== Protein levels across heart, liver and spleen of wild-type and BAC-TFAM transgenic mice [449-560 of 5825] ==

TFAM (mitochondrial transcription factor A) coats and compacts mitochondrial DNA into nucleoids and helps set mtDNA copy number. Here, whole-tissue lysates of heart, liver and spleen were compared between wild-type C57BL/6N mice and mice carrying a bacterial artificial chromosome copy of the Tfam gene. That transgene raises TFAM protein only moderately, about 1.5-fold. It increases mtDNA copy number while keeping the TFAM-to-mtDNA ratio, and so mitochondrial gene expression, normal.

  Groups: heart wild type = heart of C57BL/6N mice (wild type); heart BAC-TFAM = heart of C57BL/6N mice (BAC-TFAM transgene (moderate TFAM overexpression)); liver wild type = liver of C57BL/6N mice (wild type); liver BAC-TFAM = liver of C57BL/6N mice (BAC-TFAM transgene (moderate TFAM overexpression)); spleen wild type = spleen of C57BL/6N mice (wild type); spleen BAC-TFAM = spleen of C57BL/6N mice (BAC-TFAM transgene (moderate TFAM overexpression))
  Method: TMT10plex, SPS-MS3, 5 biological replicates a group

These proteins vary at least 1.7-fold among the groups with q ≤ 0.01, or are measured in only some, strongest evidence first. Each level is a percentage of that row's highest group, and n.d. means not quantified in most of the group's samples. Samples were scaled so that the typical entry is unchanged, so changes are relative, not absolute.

  Hibadh, 3-hydroxyisobutyrate dehydrogenase, mitochondrial	heart wild type = 100, heart BAC-TFAM = 96, liver wild type = 27, liver BAC-TFAM = 29, spleen wild type = 2, spleen BAC-TFAM = 3
  Hycc2, Hyccin 2	heart wild type = 2, heart BAC-TFAM = 2, liver wild type = 100, liver BAC-TFAM = 64, spleen wild type = 4, spleen BAC-TFAM = 4
  Fbxo42, F-box only protein 42	heart wild type = 1, heart BAC-TFAM = <1, liver wild type = 20, liver BAC-TFAM = 18, spleen wild type = 100, spleen BAC-TFAM = 97
  Pld3, 5'-3' exonuclease PLD3	heart wild type = 3, heart BAC-TFAM = 4, liver wild type = 23, liver BAC-TFAM = 24, spleen wild type = 100, spleen BAC-TFAM = 98
  Plcg2, 1-phosphatidylinositol 4,5-bisphosphate phosphodiesterase gamma-2	heart wild type = 1, heart BAC-TFAM = 2, liver wild type = n.d., liver BAC-TFAM = n.d., spleen wild type = 100, spleen BAC-TFAM = 99
  Galm, Galactose mutarotase	heart wild type = 28, heart BAC-TFAM = 30, liver wild type = 65, liver BAC-TFAM = 100, spleen wild type = 1, spleen BAC-TFAM = 1
  Eps8, Epidermal growth factor receptor kinase substrate 8	heart wild type = 3, heart BAC-TFAM = 3, liver wild type = 10, liver BAC-TFAM = 10, spleen wild type = 100, spleen BAC-TFAM = 99
  Pdlim2, PDZ and LIM domain protein 2	heart wild type = 5, heart BAC-TFAM = 5, liver wild type = 2, liver BAC-TFAM = 2, spleen wild type = 90, spleen BAC-TFAM = 100
  Lamc1, Laminin subunit gamma-1	heart wild type = 100, heart BAC-TFAM = 94, liver wild type = 3, liver BAC-TFAM = 4, spleen wild type = 7, spleen BAC-TFAM = 8
  Mtfr1, Mitochondrial fission regulator 1	heart wild type = 53, heart BAC-TFAM = 56, liver wild type = 100, liver BAC-TFAM = 80, spleen wild type = 3, spleen BAC-TFAM = 3
  Skap2, Src kinase-associated phosphoprotein 2	heart wild type = 2, heart BAC-TFAM = 1, liver wild type = 43, liver BAC-TFAM = 50, spleen wild type = 98, spleen BAC-TFAM = 100
  Etfdh, Electron transfer flavoprotein-ubiquinone oxidoreductase, mitochondrial	heart wild type = 91, heart BAC-TFAM = 100, liver wild type = 32, liver BAC-TFAM = 37, spleen wild type = 2, spleen BAC-TFAM = 2
  L2hgdh, L-2-hydroxyglutarate dehydrogenase, mitochondrial	heart wild type = 100, heart BAC-TFAM = 97, liver wild type = 74, liver BAC-TFAM = 88, spleen wild type = 3, spleen BAC-TFAM = 3
  Aldh4a1, Delta-1-pyrroline-5-carboxylate dehydrogenase, mitochondrial	heart wild type = 100, heart BAC-TFAM = 100, liver wild type = 87, liver BAC-TFAM = 84, spleen wild type = 5, spleen BAC-TFAM = 5
  Pklr, Pyruvate kinase PKLR	heart wild type = 1, heart BAC-TFAM = 2, liver wild type = 78, liver BAC-TFAM = 100, spleen wild type = 14, spleen BAC-TFAM = 11
  Pars2, Probable proline--tRNA ligase, mitochondrial	heart wild type = 74, heart BAC-TFAM = 100, liver wild type = 2, liver BAC-TFAM = 2, spleen wild type = 7, spleen BAC-TFAM = 8
  Ccdc88a, Girdin	heart wild type = 2, heart BAC-TFAM = 2, liver wild type = n.d., liver BAC-TFAM = n.d., spleen wild type = 100, spleen BAC-TFAM = 99
  Hibch, 3-hydroxyisobutyryl-CoA hydrolase, mitochondrial	heart wild type = 89, heart BAC-TFAM = 100, liver wild type = 68, liver BAC-TFAM = 67, spleen wild type = 3, spleen BAC-TFAM = 3
  Ndufa13, NADH dehydrogenase [ubiquinone] 1 alpha subcomplex subunit 13	heart wild type = 82, heart BAC-TFAM = 100, liver wild type = 12, liver BAC-TFAM = 10, spleen wild type = 3, spleen BAC-TFAM = 2
  Plekha7, Pleckstrin homology domain-containing family A member 7	heart wild type = 88, heart BAC-TFAM = 81, liver wild type = 100, liver BAC-TFAM = 85, spleen wild type = 3, spleen BAC-TFAM = 3
  Fahd1, Oxaloacetate tautomerase FAHD1, mitochondrial	heart wild type = 100, heart BAC-TFAM = 83, liver wild type = 51, liver BAC-TFAM = 47, spleen wild type = 4, spleen BAC-TFAM = 3
  Slc25a1, Tricarboxylate transport protein, mitochondrial	heart wild type = 2, heart BAC-TFAM = 1, liver wild type = 99, liver BAC-TFAM = 100, spleen wild type = 9, spleen BAC-TFAM = 10
  Hscb, Iron-sulfur cluster co-chaperone protein HscB	heart wild type = 98, heart BAC-TFAM = 100, liver wild type = 6, liver BAC-TFAM = 5, spleen wild type = 7, spleen BAC-TFAM = 7
  Grk6, G protein-coupled receptor kinase	heart wild type = 6, heart BAC-TFAM = 7, liver wild type = 3, liver BAC-TFAM = 3, spleen wild type = 83, spleen BAC-TFAM = 100
  Plekha1, Pleckstrin homology domain-containing family A member 1	heart wild type = 77, heart BAC-TFAM = 72, liver wild type = 4, liver BAC-TFAM = 3, spleen wild type = 100, spleen BAC-TFAM = 98
  Heatr3, HEAT repeat-containing protein 3	heart wild type = 2, heart BAC-TFAM = 1, liver wild type = 23, liver BAC-TFAM = 24, spleen wild type = 94, spleen BAC-TFAM = 100
  Ppfibp2, Liprin-beta-2	heart wild type = 4, heart BAC-TFAM = 4, liver wild type = 100, liver BAC-TFAM = 98, spleen wild type = 29, spleen BAC-TFAM = 29
  Rrp36, Ribosomal RNA processing protein 36 homolog	heart wild type = n.d., heart BAC-TFAM = n.d., liver wild type = <1, liver BAC-TFAM = <1, spleen wild type = 97, spleen BAC-TFAM = 100
  Irf9, Interferon regulatory factor 9	heart wild type = 4, heart BAC-TFAM = 4, liver wild type = 46, liver BAC-TFAM = 49, spleen wild type = 100, spleen BAC-TFAM = 96
  Fam185a, Protein FAM185A	heart wild type = 100, heart BAC-TFAM = 97, liver wild type = 8, liver BAC-TFAM = 7, spleen wild type = 2, spleen BAC-TFAM = 2
  Cd74, H-2 class II histocompatibility antigen gamma chain	heart wild type = 2, heart BAC-TFAM = 3, liver wild type = 9, liver BAC-TFAM = 10, spleen wild type = 100, spleen BAC-TFAM = 94
  Abhd10, Palmitoyl-protein thioesterase ABHD10, mitochondrial	heart wild type = 91, heart BAC-TFAM = 100, liver wild type = 3, liver BAC-TFAM = 3, spleen wild type = 3, spleen BAC-TFAM = 3
  Shtn1, Shootin-1	heart wild type = 4, heart BAC-TFAM = 5, liver wild type = 100, liver BAC-TFAM = 94, spleen wild type = 73, spleen BAC-TFAM = 74
  Vwa8, von Willebrand factor A domain-containing protein 8	heart wild type = 73, heart BAC-TFAM = 100, liver wild type = 33, liver BAC-TFAM = 36, spleen wild type = 2, spleen BAC-TFAM = 2
  Nelfa, Negative elongation factor A	heart wild type = 4, heart BAC-TFAM = 4, liver wild type = 58, liver BAC-TFAM = 55, spleen wild type = 100, spleen BAC-TFAM = 89
  Myof, Myoferlin	heart wild type = 41, heart BAC-TFAM = 44, liver wild type = 2, liver BAC-TFAM = 3, spleen wild type = 90, spleen BAC-TFAM = 100
  Fkbp14, Peptidyl-prolyl cis-trans isomerase FKBP14	heart wild type = 98, heart BAC-TFAM = 100, liver wild type = 1, liver BAC-TFAM = <1, spleen wild type = n.d., spleen BAC-TFAM = n.d.
  Tarbp2, RISC-loading complex subunit TARBP2	heart wild type = 3, heart BAC-TFAM = 4, liver wild type = 100, liver BAC-TFAM = 91, spleen wild type = 42, spleen BAC-TFAM = 40
  Pdhx, Pyruvate dehydrogenase protein X component, mitochondrial	heart wild type = 100, heart BAC-TFAM = 95, liver wild type = 17, liver BAC-TFAM = 17, spleen wild type = 3, spleen BAC-TFAM = 3
  Stau2, Double-stranded RNA-binding protein Staufen homolog 2	heart wild type = 100, heart BAC-TFAM = 100, liver wild type = 2, liver BAC-TFAM = 2, spleen wild type = n.d., spleen BAC-TFAM = n.d.
  Jph1, Junctophilin-1	heart wild type = 82, heart BAC-TFAM = 100, liver wild type = n.d., liver BAC-TFAM = n.d., spleen wild type = 1, spleen BAC-TFAM = 2
  Cilp, Cartilage intermediate layer protein 1	heart wild type = 100, heart BAC-TFAM = 65, liver wild type = n.d., liver BAC-TFAM = n.d., spleen wild type = <1, spleen BAC-TFAM = <1
  Trip10, Cdc42-interacting protein 4	heart wild type = 95, heart BAC-TFAM = 100, liver wild type = 4, liver BAC-TFAM = 5, spleen wild type = 7, spleen BAC-TFAM = 7
  Sec31b, Protein transport protein Sec31B	heart wild type = 100, heart BAC-TFAM = 99, liver wild type = 1, liver BAC-TFAM = 1, spleen wild type = 3, spleen BAC-TFAM = 3
  Nid1, Nidogen-1	heart wild type = 77, heart BAC-TFAM = 100, liver wild type = 3, liver BAC-TFAM = 3, spleen wild type = 10, spleen BAC-TFAM = 11
  Ears2, Nondiscriminating glutamyl-tRNA synthetase EARS2, mitochondrial	heart wild type = 100, heart BAC-TFAM = 98, liver wild type = 9, liver BAC-TFAM = 9, spleen wild type = 3, spleen BAC-TFAM = 3
  Erbin, Erbin	heart wild type = 3, heart BAC-TFAM = 3, liver wild type = 69, liver BAC-TFAM = 65, spleen wild type = 100, spleen BAC-TFAM = 100
  Rpl7l1, Large ribosomal subunit protein uL30-like 1	heart wild type = 3, heart BAC-TFAM = 3, liver wild type = 53, liver BAC-TFAM = 46, spleen wild type = 100, spleen BAC-TFAM = 98
  5730455P16Rik, Protein Njmu-R1	heart wild type = n.d., heart BAC-TFAM = <1, liver wild type = 80, liver BAC-TFAM = 100, spleen wild type = 15, spleen BAC-TFAM = 15
  Cep170b, Centrosomal protein of 170 kDa protein B	heart wild type = n.d., heart BAC-TFAM = n.d., liver wild type = 100, liver BAC-TFAM = 92, spleen wild type = <1, spleen BAC-TFAM = <1
  Mcm4, DNA replication licensing factor MCM4	heart wild type = n.d., heart BAC-TFAM = n.d., liver wild type = 1, liver BAC-TFAM = 1, spleen wild type = 100, spleen BAC-TFAM = 95
  Mettl3, N(6)-adenosine-methyltransferase catalytic subunit METTL3	heart wild type = 2, heart BAC-TFAM = 2, liver wild type = 18, liver BAC-TFAM = 20, spleen wild type = 100, spleen BAC-TFAM = 92
  Smarcd1, SWI/SNF-related matrix-associated actin-dependent regulator of chromatin subfamily D member 1	heart wild type = 1, heart BAC-TFAM = 2, liver wild type = n.d., liver BAC-TFAM = n.d., spleen wild type = 100, spleen BAC-TFAM = 93
  Tatdn1, Deoxyribonuclease TATDN1	heart wild type = 90, heart BAC-TFAM = 100, liver wild type = 18, liver BAC-TFAM = 18, spleen wild type = 3, spleen BAC-TFAM = 3
  Xrn2, 5'-3' exoribonuclease 2	heart wild type = 5, heart BAC-TFAM = 5, liver wild type = 28, liver BAC-TFAM = 26, spleen wild type = 94, spleen BAC-TFAM = 100
  Acaca, Acetyl-CoA carboxylase 1	heart wild type = 2, heart BAC-TFAM = 3, liver wild type = 70, liver BAC-TFAM = 100, spleen wild type = 8, spleen BAC-TFAM = 8
  Gmpr, GMP reductase 1	heart wild type = 100, heart BAC-TFAM = 97, liver wild type = 2, liver BAC-TFAM = 2, spleen wild type = 15, spleen BAC-TFAM = 13
  Lrrc59, Leucine-rich repeat-containing protein 59	heart wild type = 3, heart BAC-TFAM = 2, liver wild type = 100, liver BAC-TFAM = 99, spleen wild type = 15, spleen BAC-TFAM = 16
  Abat, 4-aminobutyrate aminotransferase, mitochondrial	heart wild type = 12, heart BAC-TFAM = 13, liver wild type = 98, liver BAC-TFAM = 100, spleen wild type = 2, spleen BAC-TFAM = 2
  Chchd5, Coiled-coil-helix-coiled-coil-helix domain-containing protein 5	heart wild type = 100, heart BAC-TFAM = 77, liver wild type = 50, liver BAC-TFAM = 50, spleen wild type = 2, spleen BAC-TFAM = 2
  Eci2, Enoyl-CoA delta isomerase 2	heart wild type = 100, heart BAC-TFAM = 100, liver wild type = 28, liver BAC-TFAM = 30, spleen wild type = 5, spleen BAC-TFAM = 5
  Pacs1, Phosphofurin acidic cluster sorting protein 1	heart wild type = 47, heart BAC-TFAM = 50, liver wild type = 4, liver BAC-TFAM = 5, spleen wild type = 86, spleen BAC-TFAM = 100
  Mrrf, Ribosome-recycling factor, mitochondrial	heart wild type = 79, heart BAC-TFAM = 100, liver wild type = 27, liver BAC-TFAM = 25, spleen wild type = 3, spleen BAC-TFAM = 4
  Prcp, Lysosomal Pro-X carboxypeptidase	heart wild type = 3, heart BAC-TFAM = 4, liver wild type = 90, liver BAC-TFAM = 100, spleen wild type = 99, spleen BAC-TFAM = 95
  Samm50, Sorting and assembly machinery component 50 homolog	heart wild type = 77, heart BAC-TFAM = 100, liver wild type = 12, liver BAC-TFAM = 12, spleen wild type = 2, spleen BAC-TFAM = 2
  Ccdc167, Coiled-coil domain-containing protein 167	heart wild type = 1, heart BAC-TFAM = 1, liver wild type = 100, liver BAC-TFAM = 91, spleen wild type = 12, spleen BAC-TFAM = 13
  Tppp3, Tubulin polymerization-promoting protein family member 3	heart wild type = 100, heart BAC-TFAM = 91, liver wild type = 2, liver BAC-TFAM = 2, spleen wild type = 8, spleen BAC-TFAM = 10
  Ushbp1, Harmonin-binding protein USHBP1	heart wild type = 89, heart BAC-TFAM = 100, liver wild type = 1, liver BAC-TFAM = 1, spleen wild type = n.d., spleen BAC-TFAM = n.d.
  Cdk9, Cyclin-dependent kinase 9	heart wild type = 3, heart BAC-TFAM = 3, liver wild type = 30, liver BAC-TFAM = 31, spleen wild type = 95, spleen BAC-TFAM = 100
  Clybl, Citramalyl-CoA lyase, mitochondrial	heart wild type = 95, heart BAC-TFAM = 100, liver wild type = 27, liver BAC-TFAM = 27, spleen wild type = 3, spleen BAC-TFAM = 4
  Dcxr, L-xylulose reductase	heart wild type = 5, heart BAC-TFAM = 4, liver wild type = 91, liver BAC-TFAM = 100, spleen wild type = 10, spleen BAC-TFAM = 9
  Slc8a1, Sodium/calcium exchanger 1	heart wild type = 100, heart BAC-TFAM = 99, liver wild type = n.d., liver BAC-TFAM = n.d., spleen wild type = 1, spleen BAC-TFAM = 1
  Pank4, 4'-phosphopantetheine phosphatase	heart wild type = 83, heart BAC-TFAM = 100, liver wild type = 4, liver BAC-TFAM = 4, spleen wild type = 6, spleen BAC-TFAM = 6
  Gstz1, Maleylacetoacetate isomerase	heart wild type = 16, heart BAC-TFAM = 21, liver wild type = 78, liver BAC-TFAM = 100, spleen wild type = 2, spleen BAC-TFAM = 2
  Plxnd1, Plexin-D1	heart wild type = n.d., heart BAC-TFAM = n.d., liver wild type = <1, liver BAC-TFAM = <1, spleen wild type = 100, spleen BAC-TFAM = 97
  Cyb5r1, NADH-cytochrome b5 reductase 1	heart wild type = 92, heart BAC-TFAM = 100, liver wild type = 2, liver BAC-TFAM = 2, spleen wild type = 7, spleen BAC-TFAM = 7
  Aco2, Aconitate hydratase, mitochondrial	heart wild type = 100, heart BAC-TFAM = 97, liver wild type = 13, liver BAC-TFAM = 11, spleen wild type = 4, spleen BAC-TFAM = 5
  Slc25a13, Electrogenic aspartate/glutamate antiporter SLC25A13, mitochondrial	heart wild type = 74, heart BAC-TFAM = 100, liver wild type = 63, liver BAC-TFAM = 64, spleen wild type = 2, spleen BAC-TFAM = 2
  Hacl1, 2-hydroxyacyl-CoA lyase 1	heart wild type = 2, heart BAC-TFAM = 2, liver wild type = 79, liver BAC-TFAM = 100, spleen wild type = 2, spleen BAC-TFAM = 2
  Mast2, Microtubule-associated serine/threonine-protein kinase 2	heart wild type = 97, heart BAC-TFAM = 100, liver wild type = n.d., liver BAC-TFAM = n.d., spleen wild type = 2, spleen BAC-TFAM = 3
  Cetn2, Centrin-2	heart wild type = 43, heart BAC-TFAM = 49, liver wild type = 2, liver BAC-TFAM = 2, spleen wild type = 100, spleen BAC-TFAM = 96
  Nfkb2, Nuclear factor NF-kappa-B p100 subunit	heart wild type = 4, heart BAC-TFAM = 4, liver wild type = 5, liver BAC-TFAM = 5, spleen wild type = 86, spleen BAC-TFAM = 100
  Retsat, All-trans-retinol 13,14-reductase	heart wild type = n.d., heart BAC-TFAM = n.d., liver wild type = 100, liver BAC-TFAM = 92, spleen wild type = <1, spleen BAC-TFAM = <1
  Tox4, TOX high mobility group box family member 4	heart wild type = 2, heart BAC-TFAM = 3, liver wild type = 100, liver BAC-TFAM = 82, spleen wild type = 38, spleen BAC-TFAM = 36
  Cep250, Centrosome-associated protein CEP250	heart wild type = <1, heart BAC-TFAM = <1, liver wild type = <1, liver BAC-TFAM = <1, spleen wild type = 100, spleen BAC-TFAM = 96
  Fam107b, Family with sequence similarity 107, member B	heart wild type = 3, heart BAC-TFAM = 3, liver wild type = 25, liver BAC-TFAM = 22, spleen wild type = 100, spleen BAC-TFAM = 92
  Samd4a, Protein Smaug homolog 1	heart wild type = 95, heart BAC-TFAM = 100, liver wild type = 3, liver BAC-TFAM = 4, spleen wild type = 8, spleen BAC-TFAM = 8
  Uqcrfs1, Cytochrome b-c1 complex subunit Rieske, mitochondrial	heart wild type = 100, heart BAC-TFAM = 92, liver wild type = 12, liver BAC-TFAM = 12, spleen wild type = 3, spleen BAC-TFAM = 3
  Stim1, Stromal interaction molecule 1	heart wild type = 5, heart BAC-TFAM = 5, liver wild type = 84, liver BAC-TFAM = 84, spleen wild type = 100, spleen BAC-TFAM = 99
  Bdh1, D-beta-hydroxybutyrate dehydrogenase, mitochondrial	heart wild type = 100, heart BAC-TFAM = 99, liver wild type = 43, liver BAC-TFAM = 58, spleen wild type = 2, spleen BAC-TFAM = 2
  Aplp2, Amyloid beta precursor like protein 2	heart wild type = 100, heart BAC-TFAM = 91, liver wild type = 4, liver BAC-TFAM = 4, spleen wild type = 1, spleen BAC-TFAM = 1
  Maob, Amine oxidase [flavin-containing] B	heart wild type = 56, heart BAC-TFAM = 100, liver wild type = 38, liver BAC-TFAM = 73, spleen wild type = <1, spleen BAC-TFAM = 1
  Hsd11b1, 11-beta-hydroxysteroid dehydrogenase 1	heart wild type = n.d., heart BAC-TFAM = n.d., liver wild type = 70, liver BAC-TFAM = 100, spleen wild type = 1, spleen BAC-TFAM = 1
  Aldh6a1, Methylmalonate-semialdehyde/malonate-semialdehyde dehydrogenase [acylating], mitochondrial	heart wild type = 96, heart BAC-TFAM = 86, liver wild type = 100, liver BAC-TFAM = 94, spleen wild type = 4, spleen BAC-TFAM = 4
  Mogs, Mannosyl-oligosaccharide glucosidase	heart wild type = 3, heart BAC-TFAM = 2, liver wild type = 100, liver BAC-TFAM = 98, spleen wild type = 25, spleen BAC-TFAM = 27
  Ndufb8, NADH dehydrogenase [ubiquinone] 1 beta subcomplex subunit 8, mitochondrial	heart wild type = 100, heart BAC-TFAM = 98, liver wild type = 22, liver BAC-TFAM = 21, spleen wild type = 4, spleen BAC-TFAM = 3
  Dpf2, Zinc finger protein ubi-d4	heart wild type = 3, heart BAC-TFAM = 3, liver wild type = 14, liver BAC-TFAM = 14, spleen wild type = 97, spleen BAC-TFAM = 100
  Mrpl38, Large ribosomal subunit protein mL38	heart wild type = 96, heart BAC-TFAM = 100, liver wild type = 39, liver BAC-TFAM = 34, spleen wild type = 4, spleen BAC-TFAM = 4
  Acadl, Long-chain specific acyl-CoA dehydrogenase, mitochondrial	heart wild type = 81, heart BAC-TFAM = 100, liver wild type = 17, liver BAC-TFAM = 21, spleen wild type = 3, spleen BAC-TFAM = 3
  Me1, NADP-dependent malic enzyme	heart wild type = 15, heart BAC-TFAM = 17, liver wild type = 54, liver BAC-TFAM = 100, spleen wild type = <1, spleen BAC-TFAM = 1
  Rasgrp2, RAS guanyl-releasing protein 2	heart wild type = n.d., heart BAC-TFAM = n.d., liver wild type = 2, liver BAC-TFAM = 1, spleen wild type = 97, spleen BAC-TFAM = 100
  Atp1a2, Sodium/potassium-transporting ATPase subunit alpha-2	heart wild type = 85, heart BAC-TFAM = 100, liver wild type = n.d., liver BAC-TFAM = n.d., spleen wild type = 1, spleen BAC-TFAM = 1
  Pptc7, Protein phosphatase PTC7 homolog	heart wild type = 100, heart BAC-TFAM = 84, liver wild type = 3, liver BAC-TFAM = 3, spleen wild type = 12, spleen BAC-TFAM = 12
  Cep290, Centrosomal protein of 290 kDa	heart wild type = 99, heart BAC-TFAM = 100, liver wild type = n.d., liver BAC-TFAM = n.d., spleen wild type = <1, spleen BAC-TFAM = <1
  Rbbp4, Histone-binding protein RBBP4	heart wild type = 2, heart BAC-TFAM = 2, liver wild type = 25, liver BAC-TFAM = 17, spleen wild type = 92, spleen BAC-TFAM = 100
  Gsta4, Glutathione S-transferase A4	heart wild type = 76, heart BAC-TFAM = 100, liver wild type = 28, liver BAC-TFAM = 30, spleen wild type = 2, spleen BAC-TFAM = 2
  Lias, Lipoyl synthase, mitochondrial	heart wild type = 100, heart BAC-TFAM = 96, liver wild type = 23, liver BAC-TFAM = 21, spleen wild type = 5, spleen BAC-TFAM = 5
  Eif2b1, Translation initiation factor eIF2B subunit alpha	heart wild type = n.d., heart BAC-TFAM = n.d., liver wild type = 90, liver BAC-TFAM = 100, spleen wild type = 2, spleen BAC-TFAM = 2
  Naaa, N-acylethanolamine-hydrolyzing acid amidase	heart wild type = n.d., heart BAC-TFAM = n.d., liver wild type = 1, liver BAC-TFAM = 1, spleen wild type = 100, spleen BAC-TFAM = 82
  Cyp4f15, Cytochrome P450 CYP4F15	heart wild type = n.d., heart BAC-TFAM = n.d., liver wild type = 100, liver BAC-TFAM = 96, spleen wild type = 2, spleen BAC-TFAM = 2
  Q9D937, Uncharacterized protein C11orf98 homolog	heart wild type = 4, heart BAC-TFAM = 4, liver wild type = 15, liver BAC-TFAM = 17, spleen wild type = 99, spleen BAC-TFAM = 100
  Fam193a, Protein FAM193A	heart wild type = 2, heart BAC-TFAM = 3, liver wild type = 19, liver BAC-TFAM = 20, spleen wild type = 100, spleen BAC-TFAM = 97